## Protein levels in human jejunal enteroids grown embedded in Matrigel, basal-out in suspension, or apical-out in suspension [1-82 of 1644]

Enteroids grown from adult stem cells in human jejunal crypts were differentiated for six days in differentiation medium in three formats. In the first, they stay embedded in a Matrigel dome. In the second, they float in suspension with the basal side facing out. In the third, they are everted in suspension so the apical brush border faces the medium, mimicking the convex curvature of villus tips. The comparison shows how culture format affects maturation toward absorptive villus enterocytes, the cells that carry nutrient transporters and drug-handling proteins such as CYP3A4 and P-glycoprotein (ABCB1).

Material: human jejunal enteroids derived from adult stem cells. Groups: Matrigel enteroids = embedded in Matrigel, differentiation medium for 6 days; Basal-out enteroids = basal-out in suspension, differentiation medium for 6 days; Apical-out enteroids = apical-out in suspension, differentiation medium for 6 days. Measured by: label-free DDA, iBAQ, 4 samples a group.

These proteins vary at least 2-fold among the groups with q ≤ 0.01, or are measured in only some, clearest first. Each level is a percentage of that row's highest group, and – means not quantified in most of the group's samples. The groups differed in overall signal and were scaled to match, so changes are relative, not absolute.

{"Gene": "DMBT1", "Protein id": "Q9UGM3", "Protein": "Scavenger receptor cysteine-rich domain-containing protein DMBT1", "Matrigel enteroids": "<1", "Basal-out enteroids": 100, "Apical-out enteroids": 1}
{"Gene": "CYP3A4", "Protein id": "P08684", "Protein": "Cytochrome P450 3A4", "Matrigel enteroids": "<1", "Basal-out enteroids": 100, "Apical-out enteroids": 84}
{"Gene": "SLC12A2", "Protein id": "P55011", "Protein": "Solute carrier family 12 member 2", "Matrigel enteroids": 55, "Basal-out enteroids": 100, "Apical-out enteroids": "<1"}
{"Gene": "FOLH1/FOLH1B", "Protein id": "Q04609", "Protein": "Glutamate carboxypeptidase 2", "Matrigel enteroids": "<1", "Basal-out enteroids": 10, "Apical-out enteroids": 100}
{"Gene": "ADH1C", "Protein id": "P00326", "Protein": "Alcohol dehydrogenase 1C", "Matrigel enteroids": "<1", "Basal-out enteroids": 68, "Apical-out enteroids": 100}
{"Gene": "ANPEP", "Protein id": "P15144", "Protein": "Aminopeptidase N", "Matrigel enteroids": "<1", "Basal-out enteroids": 45, "Apical-out enteroids": 100}
{"Gene": "ALDOB", "Protein id": "P05062", "Protein": "Fructose-bisphosphate aldolase B", "Matrigel enteroids": "<1", "Basal-out enteroids": 13, "Apical-out enteroids": 100}
{"Gene": "SLC5A1", "Protein id": "P13866", "Protein": "Sodium/glucose cotransporter 1", "Matrigel enteroids": "<1", "Basal-out enteroids": 34, "Apical-out enteroids": 100}
{"Gene": "AKR1C1", "Protein id": "Q04828", "Protein": "Aldo-keto reductase family 1 member C1", "Matrigel enteroids": "<1", "Basal-out enteroids": 49, "Apical-out enteroids": 100}
{"Gene": "HMOX1", "Protein id": "P09601", "Protein": "Heme oxygenase 1", "Matrigel enteroids": "<1", "Basal-out enteroids": 23, "Apical-out enteroids": 100}
{"Gene": "KLK6", "Protein id": "Q92876", "Protein": "Kallikrein-6", "Matrigel enteroids": 67, "Basal-out enteroids": 100, "Apical-out enteroids": 1}
{"Gene": "GSTA1", "Protein id": "P08263", "Protein": "Glutathione S-transferase A1", "Matrigel enteroids": "<1", "Basal-out enteroids": 23, "Apical-out enteroids": 100}
{"Gene": "AKR1B10", "Protein id": "O60218", "Protein": "Aldo-keto reductase family 1 member B10", "Matrigel enteroids": "<1", "Basal-out enteroids": 31, "Apical-out enteroids": 100}
{"Gene": "PBLD", "Protein id": "P30039", "Protein": "Phenazine biosynthesis-like domain-containing protein", "Matrigel enteroids": "<1", "Basal-out enteroids": 44, "Apical-out enteroids": 100}
{"Gene": "HSPB1", "Protein id": "P04792", "Protein": "Heat shock protein beta-1", "Matrigel enteroids": 3, "Basal-out enteroids": 29, "Apical-out enteroids": 100}
{"Gene": "FCGBP", "Protein id": "Q9Y6R7", "Protein": "IgGFc-binding protein", "Matrigel enteroids": 1, "Basal-out enteroids": 100, "Apical-out enteroids": 2}
{"Gene": "SMIM24", "Protein id": "O75264", "Protein": "Small integral membrane protein 24", "Matrigel enteroids": "<1", "Basal-out enteroids": 23, "Apical-out enteroids": 100}
{"Gene": "HSD11B2", "Protein id": "P80365", "Protein": "11-beta-hydroxysteroid dehydrogenase type 2", "Matrigel enteroids": 2, "Basal-out enteroids": 30, "Apical-out enteroids": 100}
{"Gene": "PTK7", "Protein id": "Q13308", "Protein": "Inactive tyrosine-protein kinase 7", "Matrigel enteroids": 100, "Basal-out enteroids": 7, "Apical-out enteroids": 1}
{"Gene": "NMES1", "Protein id": "Q9C002", "Protein": "Normal mucosa of esophagus-specific gene 1 protein", "Matrigel enteroids": 4, "Basal-out enteroids": 66, "Apical-out enteroids": 100}
{"Gene": "MME", "Protein id": "P08473", "Protein": "Neprilysin", "Matrigel enteroids": "<1", "Basal-out enteroids": 19, "Apical-out enteroids": 100}
{"Gene": "APOA4", "Protein id": "P06727", "Protein": "Apolipoprotein A-IV", "Matrigel enteroids": "<1", "Basal-out enteroids": 65, "Apical-out enteroids": 100}
{"Gene": "ADA", "Protein id": "P00813", "Protein": "Adenosine deaminase", "Matrigel enteroids": 1, "Basal-out enteroids": 15, "Apical-out enteroids": 100}
{"Gene": "CDHR2", "Protein id": "Q9BYE9", "Protein": "Cadherin-related family member 2", "Matrigel enteroids": 2, "Basal-out enteroids": 38, "Apical-out enteroids": 100}
{"Gene": "CYP27A1", "Protein id": "Q02318", "Protein": "Sterol 26-hydroxylase, mitochondrial", "Matrigel enteroids": 2, "Basal-out enteroids": 17, "Apical-out enteroids": 100}
{"Gene": "PCK1", "Protein id": "P35558", "Protein": "Phosphoenolpyruvate carboxykinase, cytosolic [GTP]", "Matrigel enteroids": 3, "Basal-out enteroids": 100, "Apical-out enteroids": 28}
{"Gene": "CTSS", "Protein id": "P25774", "Protein": "Cathepsin S", "Matrigel enteroids": 2, "Basal-out enteroids": 69, "Apical-out enteroids": 100}
{"Gene": "HSD17B2", "Protein id": "P37059", "Protein": "17-beta-hydroxysteroid dehydrogenase type 2", "Matrigel enteroids": 3, "Basal-out enteroids": 52, "Apical-out enteroids": 100}
{"Gene": "NPNT", "Protein id": "Q6UXI9", "Protein": "Nephronectin", "Matrigel enteroids": 3, "Basal-out enteroids": 8, "Apical-out enteroids": 100}
{"Gene": "RRM1", "Protein id": "P23921", "Protein": "Ribonucleoside-diphosphate reductase large subunit", "Matrigel enteroids": 100, "Basal-out enteroids": 42, "Apical-out enteroids": 2}
{"Gene": "ABCB1", "Protein id": "P08183", "Protein": "ATP-dependent translocase ABCB1", "Matrigel enteroids": 2, "Basal-out enteroids": 66, "Apical-out enteroids": 100}
{"Gene": "GBP1", "Protein id": "P32455", "Protein": "Guanylate-binding protein 1", "Matrigel enteroids": 3, "Basal-out enteroids": 41, "Apical-out enteroids": 100}
{"Gene": "CEACAM5", "Protein id": "P06731", "Protein": "Cell adhesion molecule CEACAM5", "Matrigel enteroids": 3, "Basal-out enteroids": 100, "Apical-out enteroids": 11}
{"Gene": "CYP3A5", "Protein id": "P20815", "Protein": "Cytochrome P450 3A5", "Matrigel enteroids": 1, "Basal-out enteroids": 100, "Apical-out enteroids": 67}
{"Gene": "GSDME", "Protein id": "O60443", "Protein": "Gasdermin-E", "Matrigel enteroids": 2, "Basal-out enteroids": 2, "Apical-out enteroids": 100}
{"Gene": "PDZK1/PDZK1P1", "Protein id": "Q5T2W1", "Protein": "Na(+)/H(+) exchange regulatory cofactor NHE-RF3", "Matrigel enteroids": 2, "Basal-out enteroids": 15, "Apical-out enteroids": 100}
{"Gene": "OTC", "Protein id": "P00480", "Protein": "Ornithine transcarbamylase, mitochondrial", "Matrigel enteroids": 1, "Basal-out enteroids": 100, "Apical-out enteroids": 22}
{"Gene": "ACY3", "Protein id": "Q96HD9", "Protein": "N-acyl-aromatic-L-amino acid amidohydrolase (carboxylate-forming)", "Matrigel enteroids": 4, "Basal-out enteroids": 28, "Apical-out enteroids": 100}
{"Gene": "CASP1", "Protein id": "P29466", "Protein": "Caspase-1", "Matrigel enteroids": 2, "Basal-out enteroids": 100, "Apical-out enteroids": 66}
{"Gene": "SLC11A2", "Protein id": "P49281", "Protein": "Natural resistance-associated macrophage protein 2", "Matrigel enteroids": 3, "Basal-out enteroids": 100, "Apical-out enteroids": 91}
{"Gene": "MTTP", "Protein id": "P55157", "Protein": "Microsomal triglyceride transfer protein large subunit", "Matrigel enteroids": 2, "Basal-out enteroids": 80, "Apical-out enteroids": 100}
{"Gene": "MGAM", "Protein id": "O43451", "Protein": "Maltase-glucoamylase", "Matrigel enteroids": 3, "Basal-out enteroids": 19, "Apical-out enteroids": 100}
{"Gene": "ENTPD5", "Protein id": "O75356", "Protein": "Nucleoside diphosphate phosphatase ENTPD5", "Matrigel enteroids": 2, "Basal-out enteroids": 26, "Apical-out enteroids": 100}
{"Gene": "FABP1", "Protein id": "P07148", "Protein": "Fatty acid-binding protein, liver", "Matrigel enteroids": 4, "Basal-out enteroids": 72, "Apical-out enteroids": 100}
{"Gene": "SLC34A2", "Protein id": "O95436", "Protein": "Sodium-dependent phosphate transport protein 2B", "Matrigel enteroids": 3, "Basal-out enteroids": 100, "Apical-out enteroids": 17}
{"Gene": "GPAT3", "Protein id": "Q53EU6", "Protein": "Glycerol-3-phosphate acyltransferase 3", "Matrigel enteroids": 2, "Basal-out enteroids": 26, "Apical-out enteroids": 100}
{"Gene": "GPA33", "Protein id": "Q99795", "Protein": "Cell surface A33 antigen", "Matrigel enteroids": 7, "Basal-out enteroids": 100, "Apical-out enteroids": 56}
{"Gene": "DDC", "Protein id": "P20711", "Protein": "Aromatic-L-amino-acid decarboxylase", "Matrigel enteroids": 3, "Basal-out enteroids": 37, "Apical-out enteroids": 100}
{"Gene": "TF", "Protein id": "P02787", "Protein": "Serotransferrin", "Matrigel enteroids": 100, "Basal-out enteroids": 57, "Apical-out enteroids": 3}
{"Gene": "MYO1A", "Protein id": "Q9UBC5", "Protein": "Unconventional myosin-Ia", "Matrigel enteroids": 5, "Basal-out enteroids": 41, "Apical-out enteroids": 100}
{"Gene": "GCNT3", "Protein id": "O95395", "Protein": "Beta-1,3-galactosyl-O-glycosyl-glycoprotein beta-1,6-N-acetylglucosaminyltransferase 3", "Matrigel enteroids": 2, "Basal-out enteroids": 100, "Apical-out enteroids": 58}
{"Gene": "GPD1", "Protein id": "P21695", "Protein": "Glycerol-3-phosphate dehydrogenase [NAD(+)], cytoplasmic", "Matrigel enteroids": 2, "Basal-out enteroids": 56, "Apical-out enteroids": 100}
{"Gene": "MUC13", "Protein id": "Q9H3R2", "Protein": "Mucin-13", "Matrigel enteroids": 4, "Basal-out enteroids": 68, "Apical-out enteroids": 100}
{"Gene": "HAAO", "Protein id": "P46952", "Protein": "3-hydroxyanthranilate 3,4-dioxygenase", "Matrigel enteroids": 3, "Basal-out enteroids": 18, "Apical-out enteroids": 100}
{"Gene": "TAPBPL", "Protein id": "Q9BX59", "Protein": "Tapasin-related protein", "Matrigel enteroids": 5, "Basal-out enteroids": 37, "Apical-out enteroids": 100}
{"Gene": "PIGR", "Protein id": "P01833", "Protein": "Polymeric immunoglobulin receptor", "Matrigel enteroids": 3, "Basal-out enteroids": 100, "Apical-out enteroids": 14}
{"Gene": "LYZ", "Protein id": "P61626", "Protein": "Lysozyme C", "Matrigel enteroids": 68, "Basal-out enteroids": 100, "Apical-out enteroids": 6}
{"Gene": "PALD1", "Protein id": "Q9ULE6", "Protein": "Paladin", "Matrigel enteroids": 100, "Basal-out enteroids": 18, "Apical-out enteroids": 4}
{"Gene": "MCM3", "Protein id": "P25205", "Protein": "DNA replication licensing factor MCM3", "Matrigel enteroids": 100, "Basal-out enteroids": 43, "Apical-out enteroids": 4}
{"Gene": "ADGRE5", "Protein id": "P48960", "Protein": "Adhesion G protein-coupled receptor E5", "Matrigel enteroids": 53, "Basal-out enteroids": 100, "Apical-out enteroids": 4}
{"Gene": "TYMP", "Protein id": "P19971", "Protein": "Thymidine phosphorylase", "Matrigel enteroids": 2, "Basal-out enteroids": 67, "Apical-out enteroids": 100}
{"Gene": "EPHX2", "Protein id": "P34913", "Protein": "Bifunctional epoxide hydrolase 2", "Matrigel enteroids": 6, "Basal-out enteroids": 43, "Apical-out enteroids": 100}
{"Gene": "ABHD3", "Protein id": "Q8WU67", "Protein": "Phospholipase ABHD3", "Matrigel enteroids": 5, "Basal-out enteroids": 36, "Apical-out enteroids": 100}
{"Gene": "FMO5", "Protein id": "P49326", "Protein": "Flavin-containing monooxygenase 5", "Matrigel enteroids": 4, "Basal-out enteroids": 56, "Apical-out enteroids": 100}
{"Gene": "MCM4", "Protein id": "P33991", "Protein": "DNA replication licensing factor MCM4", "Matrigel enteroids": 100, "Basal-out enteroids": 43, "Apical-out enteroids": 2}
{"Gene": "SLC4A4", "Protein id": "Q9Y6R1", "Protein": "Electrogenic sodium bicarbonate cotransporter 1", "Matrigel enteroids": 4, "Basal-out enteroids": 62, "Apical-out enteroids": 100}
{"Gene": "USH1C", "Protein id": "Q9Y6N9", "Protein": "Harmonin", "Matrigel enteroids": 4, "Basal-out enteroids": 63, "Apical-out enteroids": 100}
{"Gene": "OLFM4", "Protein id": "Q6UX06", "Protein": "Olfactomedin-4", "Matrigel enteroids": 18, "Basal-out enteroids": 100, "Apical-out enteroids": 3}
{"Gene": "TOP2A", "Protein id": "P11388", "Protein": "DNA topoisomerase 2-alpha", "Matrigel enteroids": 100, "Basal-out enteroids": 26, "Apical-out enteroids": 3}
{"Gene": "GK/GK3", "Protein id": "P32189", "Protein": "Glycerol kinase", "Matrigel enteroids": 3, "Basal-out enteroids": 23, "Apical-out enteroids": 100}
{"Gene": "LIG1", "Protein id": "P18858", "Protein": "DNA ligase 1", "Matrigel enteroids": 100, "Basal-out enteroids": 29, "Apical-out enteroids": 5}
{"Gene": "ANXA13", "Protein id": "P27216", "Protein": "Annexin A13", "Matrigel enteroids": 4, "Basal-out enteroids": 61, "Apical-out enteroids": 100}
{"Gene": "AOC1", "Protein id": "P19801", "Protein": "Diamine oxidase [copper-containing]", "Matrigel enteroids": 6, "Basal-out enteroids": 78, "Apical-out enteroids": 100}
{"Gene": "LCN2", "Protein id": "P80188", "Protein": "Neutrophil gelatinase-associated lipocalin", "Matrigel enteroids": 34, "Basal-out enteroids": 100, "Apical-out enteroids": 5}
{"Gene": "MAOA", "Protein id": "P21397", "Protein": "Amine oxidase [flavin-containing] A", "Matrigel enteroids": 2, "Basal-out enteroids": 23, "Apical-out enteroids": 100}
{"Gene": "EXOSC4", "Protein id": "Q9NPD3", "Protein": "Exosome complex component RRP41", "Matrigel enteroids": 100, "Basal-out enteroids": 8, "Apical-out enteroids": 2}
{"Gene": "RBKS", "Protein id": "Q9H477", "Protein": "Ribokinase", "Matrigel enteroids": 4, "Basal-out enteroids": 30, "Apical-out enteroids": 100}
{"Gene": "CES2", "Protein id": "O00748", "Protein": "Cocaine esterase", "Matrigel enteroids": 8, "Basal-out enteroids": 40, "Apical-out enteroids": 100}
{"Gene": "MCM2", "Protein id": "P49736", "Protein": "DNA replication licensing factor MCM2", "Matrigel enteroids": 100, "Basal-out enteroids": 44, "Apical-out enteroids": 6}
{"Gene": "TFF3", "Protein id": "Q07654", "Protein": "Trefoil factor 3", "Matrigel enteroids": 28, "Basal-out enteroids": 100, "Apical-out enteroids": 4}
{"Gene": "SLC6A8", "Protein id": "P48029", "Protein": "Sodium- and chloride-dependent creatine transporter 1", "Matrigel enteroids": 2, "Basal-out enteroids": 5, "Apical-out enteroids": 100}
{"Gene": "MYO15B", "Protein id": "Q96JP2", "Protein": "Unconventional myosin-XVB", "Matrigel enteroids": 6, "Basal-out enteroids": 59, "Apical-out enteroids": 100}

Many brush-border and absorptive proteins peak in apical-out enteroids and are lowest in Matrigel-embedded ones: aminopeptidase N, the sodium-dependent glucose cotransporter SGLT1 (SLC5A1), neprilysin, CDHR2, apolipoprotein A-IV and ABCB1 all follow this pattern. The proliferation-linked proteins PCNA and RRM1 are highest in the Matrigel format, in line with a less mature state. CYP3A4 and the secreted mucosal proteins DMBT1 and FCGBP are highest in basal-out enteroids, and all three are near zero in Matrigel-embedded ones.